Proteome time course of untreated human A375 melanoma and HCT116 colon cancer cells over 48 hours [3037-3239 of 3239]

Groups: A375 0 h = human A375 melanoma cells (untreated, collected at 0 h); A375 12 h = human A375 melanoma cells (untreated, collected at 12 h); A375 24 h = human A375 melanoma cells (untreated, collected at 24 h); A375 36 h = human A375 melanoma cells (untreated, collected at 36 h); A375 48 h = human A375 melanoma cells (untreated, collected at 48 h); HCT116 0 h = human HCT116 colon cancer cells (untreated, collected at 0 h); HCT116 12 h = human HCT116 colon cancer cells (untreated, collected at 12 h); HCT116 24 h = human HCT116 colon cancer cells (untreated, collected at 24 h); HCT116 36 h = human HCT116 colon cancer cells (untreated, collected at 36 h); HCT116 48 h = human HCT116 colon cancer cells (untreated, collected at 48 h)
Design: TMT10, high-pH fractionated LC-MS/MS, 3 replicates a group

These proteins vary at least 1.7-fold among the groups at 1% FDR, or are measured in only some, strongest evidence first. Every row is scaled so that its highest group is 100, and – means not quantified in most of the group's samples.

gene	protein	A375 0 h	A375 12 h	A375 24 h	A375 36 h	A375 48 h	HCT116 0 h	HCT116 12 h	HCT116 24 h	HCT116 36 h	HCT116 48 h
VSIR	V-type immunoglobulin domain-containing suppressor of T-cell activation	57	62	49	65	65	68	77	71	73	100
PGGHG	Protein-glucosylgalactosylhydroxylysine glucosidase	44	56	79	75	95	72	81	77	84	100
TMEM259	Membralin	58	57	51	55	53	100	94	90	93	88
KIAA0586	Protein TALPID3	62	81	100	87	99	55	64	74	79	84
JPT1	Jupiter microtubule associated homolog 1	64	71	65	59	57	88	100	78	82	79
PRPF40B	Pre-mRNA-processing factor 40 homolog B	74	73	84	88	100	71	66	56	62	63
PHYH	Phytanoyl-CoA dioxygenase, peroxisomal	64	74	92	93	95	57	63	64	82	100
MED26	Mediator of RNA polymerase II transcription subunit 26	78	86	100	89	82	56	61	69	72	69
ABHD14B	Putative protein-lysine deacylase ABHD14B	69	78	95	100	71	56	66	63	67	71
CDT1	DNA replication factor Cdt1	70	78	58	58	52	84	97	93	100	91
MYL6	Myosin light polypeptide 6	74	80	35	71	72	100	83	65	66	76
DBNDD1	Dysbindin domain-containing protein 1	83	67	67	74	100	67	60	51	63	73
PTPN12	Tyrosine-protein phosphatase non-receptor type 12	97	95	89	95	100	69	62	55	57	58
AKTIP	AKT-interacting protein	48	62	62	62	61	66	67	84	100	93
TBC1D1	TBC1 domain family member 1	59	52	59	58	62	65	63	69	80	100
GMPPA	Mannose-1-phosphate guanylyltransferase regulatory subunit alpha	73	65	52	51	53	100	68	55	59	59
FHIP2B	FHF complex subunit HOOK-interacting protein 2B	58	67	72	87	74	83	88	94	100	100
SMNDC1	Survival of motor neuron-related-splicing factor 30	61	66	64	61	57	88	90	100	82	89
TTC7A	Tetratricopeptide repeat protein 7A	81	75	65	60	53	100	93	78	84	73
ARHGEF28	Rho guanine nucleotide exchange factor 28	100	89	82	74	72	63	66	52	54	58
TGFBR1	TGF-beta receptor type-1	51	54	49	57	53	79	91	86	92	100
DEPDC5	GATOR1 complex protein DEPDC5	50	55	60	71	77	73	76	83	100	100
ADAT2	tRNA-specific adenosine deaminase 2	64	58	60	59	57	88	100	98	99	92
AP1S1	AP-1 complex subunit sigma-1A	74	78	91	100	86	52	60	61	60	59
SLC6A9	Sodium- and chloride-dependent glycine transporter 1	67	88	100	90	80	58	72	71	69	58
ARID3A	AT-rich interactive domain-containing protein 3A	51	61	57	58	66	67	83	99	100	88
ZC3H3	Zinc finger CCCH domain-containing protein 3	66	63	51	48	48	88	100	80	83	66
NFIB	Nuclear factor 1 B-type	100	86	89	84	95	51	41	41	39	38
CHIC2	Cysteine-rich hydrophobic domain-containing protein 2	89	85	100	91	98	51	67	59	60	55
BORCS8	BLOC-1-related complex subunit 8	100	85	72	71	83	76	70	59	60	53
HOXB8	Homeobox protein Hox-B8	74	64	52	57	62	100	86	88	84	75
RSL1D1	Ribosomal L1 domain-containing protein 1	88	100	55	97	48	85	63	90	57	77
NOL8	Nucleolar protein 8	100	82	59	55	50	97	64	57	56	48
RNFT1	E3 ubiquitin-protein ligase RNFT1	72	77	100	95	99	59	54	55	66	60
ASCC2	Activating signal cointegrator 1 complex subunit 2	67	63	59	57	55	100	94	83	84	82
RWDD3	RWD domain-containing protein 3	66	71	87	94	100	44	52	54	57	62
MAFK	Transcription factor MafK	68	58	40	40	44	100	99	75	64	63
TMEM63B	Mechanosensitive cation channel TMEM63B	53	56	56	64	63	76	87	91	94	100
CDC37	Hsp90 co-chaperone Cdc37	78	89	66	100	64	68	51	72	67	68
CLTB	Clathrin light chain B	100	92	69	78	76	76	78	54	59	57
DBI	Acyl-CoA-binding protein	59	74	63	88	100	51	53	53	65	82
EEF1D	Elongation factor 1-delta	61	62	58	57	54	83	100	82	81	77
PLXND1	Plexin-D1	100	94	75	69	69	64	64	47	53	63
UBE2N/UBE2NL	Ubiquitin-conjugating enzyme E2 N	82	94	58	100	55	54	60	60	59	60
OSMR	Oncostatin-M-specific receptor subunit beta	57	62	71	74	80	91	93	88	89	100
PTBP2	Polypyrimidine tract-binding protein 2	94	87	80	89	100	87	71	53	55	52
TCTN3	Tectonic-3	68	55	58	58	59	100	91	93	83	90
RESF1	Retroelement silencing factor 1	64	62	59	56	55	87	95	92	100	98
HSPA8	Heat shock cognate 71 kDa protein	82	100	68	80	57	72	67	82	67	69
CRIPT	Cysteine-rich PDZ-binding protein	93	98	100	89	73	47	43	48	50	51
GDPD1	Lysophospholipase D GDPD1	71	61	55	64	79	98	87	75	87	100
GPAM	Glycerol-3-phosphate acyltransferase 1, mitochondrial	94	83	69	69	57	100	87	85	80	70
AGPAT1	1-acyl-sn-glycerol-3-phosphate acyltransferase alpha	59	70	84	85	100	49	58	63	66	73
C14orf119	Uncharacterized protein C14orf119	76	73	58	54	58	93	91	93	100	64
PLXNB1	Plexin-B1	60	65	87	88	100	50	67	73	69	78
USP40	Ubiquitin carboxyl-terminal hydrolase 40	65	64	54	60	71	100	85	78	82	81
DNAJB5	DnaJ homolog subfamily B member 5	57	68	77	67	64	63	73	82	97	100
PLEKHG4	Puratrophin-1	83	71	66	70	83	77	100	49	47	48
CSGALNACT2	Chondroitin sulfate N-acetylgalactosaminyltransferase 2	100	81	81	78	72	83	68	61	62	57
NUS1	Dehydrodolichyl diphosphate synthase complex subunit NUS1	87	72	62	56	55	100	94	73	75	71
CSPP1	Centrosome and spindle pole-associated protein 1	57	62	62	59	58	96	100	94	90	89
MAGOH	Protein mago nashi homolog	70	81	56	100	45	57	54	68	65	60
MGST1	Microsomal glutathione S-transferase 1	57	56	51	54	55	89	100	89	97	88
ABCA2	ATP-binding cassette sub-family A member 2	56	59	60	68	86	90	94	85	83	100
MTRFR	Mitochondrial translation release factor in rescue	50	44	46	42	50	57	100	67	65	78
CCNDBP1	Cyclin-D1-binding protein 1	92	83	69	61	55	100	75	70	72	65
STIL	SCL-interrupting locus protein	72	67	65	56	53	78	80	100	84	86
FAM171A2	Protein FAM171A2	58	54	56	55	62	69	76	78	81	100
CD99	CD99 antigen	53	46	66	66	74	72	83	77	73	100
SOD1	Superoxide dismutase [Cu-Zn]	59	60	58	76	49	91	47	100	59	98
ALDH16A1	Aldehyde dehydrogenase family 16 member A1	100	96	90	93	96	62	57	50	52	55
PLD2	Phospholipase D2	56	60	62	60	61	75	88	79	89	100
DTD1	D-aminoacyl-tRNA deacylase 1	61	69	79	100	55	50	60	67	66	63
TMEM222	Transmembrane protein 222	61	67	100	90	95	52	56	67	65	62
ATP8B2	Phospholipid-transporting ATPase ID	72	80	79	89	100	51	55	62	42	69
RPS23	Small ribosomal subunit protein uS12	86	100	65	80	51	75	80	88	80	80
VHL	von Hippel-Lindau disease tumor suppressor	56	57	66	74	79	65	81	87	93	100
PTPMT1	Phosphatidylglycerophosphatase and protein-tyrosine phosphatase 1	56	64	65	66	75	95	99	100	99	99
TROAP	Tastin	79	67	53	58	50	90	100	71	73	73
ATRX	Transcriptional regulator ATRX	49	46	46	48	55	90	47	100	51	86
BTBD1	BTB/POZ domain-containing protein 1	54	50	100	60	56	59	44	71	79	88
GSKIP	GSK3B-interacting protein	100	78	69	74	91	69	62	53	55	63
SNX24	Sorting nexin-24	100	89	80	78	88	50	65	50	57	45
SLC25A32	Solute carrier family 25 member 32	76	65	56	53	48	90	100	68	67	58
SKA2	Spindle and kinetochore-associated protein 2	72	69	60	50	50	88	98	100	84	76
SLC6A6	Sodium- and chloride-dependent taurine transporter	94	76	83	75	83	100	76	57	61	64
FBXL12	F-box/LRR-repeat protein 12	78	67	49	54	57	100	76	73	71	72
ZZEF1	Zinc finger ZZ-type and EF-hand domain-containing protein 1	58	71	81	89	100	53	57	65	70	80
CENPL	Centromere protein L	99	87	62	58	54	100	85	55	65	57
YLPM1	YLP motif-containing protein 1	70	87	57	100	60	67	73	76	77	78
MEGF8	Multiple epidermal growth factor-like domains protein 8	52	67	80	77	100	60	64	71	74	92
LRP11	Low-density lipoprotein receptor-related protein 11	58	65	58	58	55	81	88	90	94	100
EPHX4	Epoxide hydrolase 4	97	98	92	98	100	82	68	59	55	62
AFF1	AF4/FMR2 family member 1	55	60	57	59	57	74	84	85	92	100
KDM4C	Lysine-specific demethylase 4C	96	79	86	100	96	51	53	51	60	56
NXT1	NTF2-related export protein 1	56	78	100	83	79	45	69	71	65	68
HERC5	E3 ISG15--protein ligase HERC5	50	50	50	54	54	82	79	81	86	100
GSTT2B/GSTT2	Glutathione S-transferase theta-2B	45	45	50	53	60	100	76	78	85	97
RUFY3	Protein RUFY3	47	43	48	51	55	75	66	70	86	100
BLTP1	Bridge-like lipid transfer protein family member 1	48	55	61	61	62	62	58	76	84	100
NQO1	NAD(P)H dehydrogenase [quinone] 1	71	95	67	91	57	79	56	100	65	90
LHX1/LHX5	LIM/homeobox protein Lhx1	84	94	97	100	98	61	48	53	60	46
DOK1	Docking protein 1	66	56	56	55	60	100	90	94	97	97
ANKRD39	Ankyrin repeat domain-containing protein 39	88	71	61	63	54	100	95	83	89	79
FERRY3	Ferry endosomal RAB5 effector complex subunit 3	59	57	66	65	70	92	100	94	100	98
CSNK1D	Casein kinase I isoform delta	58	56	50	49	46	96	100	83	87	83
UBE3B	Ubiquitin-protein ligase E3B	100	76	77	77	84	94	61	53	57	54
C6orf47	Uncharacterized protein C6orf47	50	59	75	78	73	77	77	88	96	100
POLE	DNA polymerase epsilon catalytic subunit A	66	66	59	52	48	97	97	98	100	96
PPP2R5B	Serine/threonine-protein phosphatase 2A 56 kDa regulatory subunit beta isoform	65	75	94	77	100	50	45	54	54	56
WEE1	Wee1-like protein kinase	68	61	51	54	56	98	100	96	98	97
VMA21	Vacuolar ATPase assembly integral membrane protein VMA21	100	95	68	86	81	84	88	63	65	54
MBD3	Methyl-CpG-binding domain protein 3	100	88	74	75	75	76	67	59	60	57
ZBED6	Zinc finger BED domain-containing protein 6	79	76	82	74	100	65	68	57	51	52
NR2F6	Nuclear receptor subfamily 2 group F member 6	100	89	87	83	82	86	67	55	59	57
ATXN3	Ataxin-3	56	63	67	80	100	55	54	56	55	63
CREG1	Protein CREG1	100	80	70	71	67	97	69	57	64	63
MRPS28	Small ribosomal subunit protein bS1m	52	56	53	56	59	93	89	98	100	94
HAPSTR1	HUWE1-associated protein modifying stress responses 1	74	63	66	55	46	79	100	81	72	66
TUBB4A	Tubulin beta-4A chain	50	47	45	45	51	70	76	75	82	100
SLC7A2	Cationic amino acid transporter 2	66	68	57	61	56	89	93	100	96	87
STK17B	Serine/threonine-protein kinase 17B	65	69	54	57	57	84	100	85	92	94
RPS18	Small ribosomal subunit protein uS13	100	99	57	83	62	83	97	83	62	74
ARHGEF39	Rho guanine nucleotide exchange factor 39	75	80	58	48	53	94	95	87	88	100
ARL8A	ADP-ribosylation factor-like protein 8A	66	61	59	66	72	100	52	57	56	56
CDC42EP1	Cdc42 effector protein 1	50	56	62	73	67	94	100	97	91	93
MLLT6	Protein AF-17	68	73	74	99	100	51	46	56	57	65
TRIM23	E3 ubiquitin-protein ligase TRIM23	74	64	57	62	59	100	95	89	84	83
ELOF1	Transcription elongation factor 1 homolog	100	91	91	88	88	58	63	62	59	57
CENPK	Centromere protein K	100	82	69	59	63	64	62	48	46	47
CEP68	Centrosomal protein of 68 kDa	53	66	71	90	100	64	75	81	87	94
ZNF121	Zinc finger protein 121	100	79	70	63	58	74	64	55	58	57
CLK4	Dual specificity protein kinase CLK4	47	58	59	64	74	100	80	86	83	94
ATF2	Cyclic AMP-dependent transcription factor ATF-2	57	70	77	96	100	66	82	81	83	100
ZNF746	Zinc finger protein 746	66	72	62	56	64	88	91	85	100	88
PQBP1	Polyglutamine-binding protein 1	83	93	100	95	84	52	62	64	60	59
TBC1D22B	TBC1 domain family member 22B	69	60	50	57	57	93	100	96	92	94
ZRANB3	DNA annealing helicase and endonuclease ZRANB3	67	72	54	47	54	83	70	77	99	100
NDRG4	Protein NDRG4	67	88	96	100	99	51	66	60	70	78
SEPTIN5	Septin-5	64	72	75	83	100	54	52	55	59	66
KLF3	Krueppel-like factor 3	62	68	90	92	97	53	71	82	91	100
RPL14	Large ribosomal subunit protein eL14	75	97	58	92	47	100	52	73	50	74
PRDX3	Thioredoxin-dependent peroxide reductase, mitochondrial	60	58	59	66	67	82	78	100	70	90
RPL22	Large ribosomal subunit protein eL22	93	100	100	94	83	55	68	67	61	57
KIF3C	Kinesin-like protein KIF3C	74	83	99	100	93	67	56	64	67	67
ITGA7	Integrin alpha-7	56	56	65	61	71	77	76	70	79	100
PARK7	Parkinson disease protein 7	69	90	61	100	56	66	57	65	56	64
ASF1A	Histone chaperone ASF1A	97	78	55	55	51	100	53	48	49	48
BRD9	Bromodomain-containing protein 9	65	76	84	94	100	54	66	87	81	83
RWDD2B	RWD domain-containing protein 2B	85	66	54	61	69	100	81	55	54	54
IRGQ	Immunity-related GTPase family Q protein	100	88	76	75	74	74	70	58	61	59
FOXC1	Forkhead box protein C1	71	67	57	55	54	63	71	74	88	100
NOVA2/NOVA1	RNA-binding protein Nova-2	74	77	87	86	86	56	65	85	85	100
CHD1L	Chromodomain-helicase-DNA-binding protein 1-like	68	63	54	55	65	100	63	55	61	56
HOXB4	Homeobox protein Hox-B4	100	95	88	87	80	64	65	61	62	54
SRP14	Signal recognition particle 14 kDa protein	74	86	75	100	55	59	68	75	72	73
NUCB1	Nucleobindin-1	93	93	69	84	82	100	94	57	68	85
RUNX2	Runt-related transcription factor 2	50	64	53	54	64	79	76	100	77	97
BBS1	BBSome complex member BBS1	62	70	77	80	100	56	58	63	67	78
CDK18	Cyclin-dependent kinase 18	60	76	66	100	81	55	59	58	59	77
NABP2	SOSS complex subunit B1	82	86	100	96	87	53	58	70	71	65
YDJC	Carbohydrate deacetylase	55	51	63	55	56	100	77	86	90	94
ANKRD10	Ankyrin repeat domain-containing protein 10	93	70	56	55	54	100	75	59	66	72
BRF1	Transcription factor IIIB 90 kDa subunit	73	68	60	58	58	97	100	93	94	94
SEMA7A	Semaphorin-7A	71	74	75	69	66	88	100	78	65	57
ZNF184	Zinc finger protein 184	56	60	66	60	67	76	86	100	84	98
STT3B	Dolichyl-diphosphooligosaccharide--protein glycosyltransferase subunit STT3B	65	60	60	88	52	84	52	100	62	80
CASP10	Caspase-10	52	62	88	84	100	51	54	60	63	68
C16orf87	UPF0547 protein C16orf87	57	67	83	86	100	57	66	66	72	67
UQCRB	Cytochrome b-c1 complex subunit 7	55	65	74	94	70	65	66	77	77	100
TTC7B	Tetratricopeptide repeat protein 7B	72	62	55	58	67	91	91	91	94	100
TBC1D9	TBC1 domain family member 9	67	70	80	87	100	62	57	53	65	58
ELOVL6	Very long chain fatty acid elongase 6	57	54	70	72	67	74	64	83	82	100
COL1A2	Collagen alpha-2(I) chain	70	76	64	56	58	85	100	84	71	68
SCAND1	SCAN domain-containing protein 1	100	96	93	86	75	65	62	67	70	57
GULP1	PTB domain-containing engulfment adapter protein 1	96	80	60	64	64	100	80	52	57	56
SNRPA	U1 small nuclear ribonucleoprotein A	75	89	62	100	58	74	52	83	62	71
PRR3	Proline-rich protein 3	97	85	100	80	84	76	67	65	66	54
ENTR1	Endosome-associated-trafficking regulator 1	95	82	63	78	100	76	70	53	64	54
FGD6	FYVE, RhoGEF and PH domain-containing protein 6	73	87	78	55	54	100	91	84	86	85
MPLKIP	M-phase-specific PLK1-interacting protein	53	68	83	74	88	60	70	100	95	88
RFXANK	DNA-binding protein RFXANK	100	98	84	84	85	73	67	52	54	58
SH3BP5L	SH3 domain-binding protein 5-like	78	94	84	90	100	64	60	56	56	65
AP5S1	AP-5 complex subunit sigma-1	100	92	89	79	85	73	64	59	65	56
H7C0C1	ATP synthase peripheral stalk subunit OSCP, mitochondrial	87	77	61	57	57	84	100	82	87	70
MIB2	E3 ubiquitin-protein ligase MIB2	82	82	88	87	100	66	70	58	60	63
PLD1	Phospholipase D1	71	75	74	82	100	68	61	53	63	68
HMCES	Abasic site processing protein HMCES	100	82	73	66	63	86	57	60	65	70
SETMAR	Histone-lysine N-methyltransferase SETMAR	100	88	72	63	56	93	84	97	79	82
FURIN	Furin	72	64	56	57	61	100	71	68	78	86
ADCK1	AarF domain-containing protein kinase 1	56	60	56	86	86	76	100	78	91	96
VGLL4	Transcription cofactor vestigial-like protein 4	92	92	100	96	87	57	66	63	62	67
TIMM8B	Mitochondrial import inner membrane translocase subunit Tim8 B	62	63	100	69	63	64	65	60	56	67
BANF1	Barrier-to-autointegration factor	78	57	100	77	83	85	77	94	76	90
SMAD1	Mothers against decapentaplegic homolog 1	64	63	59	55	62	83	95	86	100	93
CBY1	Protein chibby homolog 1	56	65	69	63	82	84	86	96	89	100
THEMIS2	Protein THEMIS2	58	59	57	57	64	89	77	84	85	100
PEX10	Peroxisome biogenesis factor 10	75	67	75	77	100	65	71	67	56	66
SFT2D1	Vesicle transport protein SFT2A	82	78	56	58	59	100	94	79	81	79
ERICH1	Glutamate-rich protein 1	66	72	59	59	57	100	87	83	77	81
ZNF444	Zinc finger protein 444	100	91	85	84	80	77	75	66	56	66
CHST14	Carbohydrate sulfotransferase 14	100	94	88	86	79	66	58	58	59	61
SNX16	Sorting nexin-16	57	69	78	82	86	77	89	93	93	100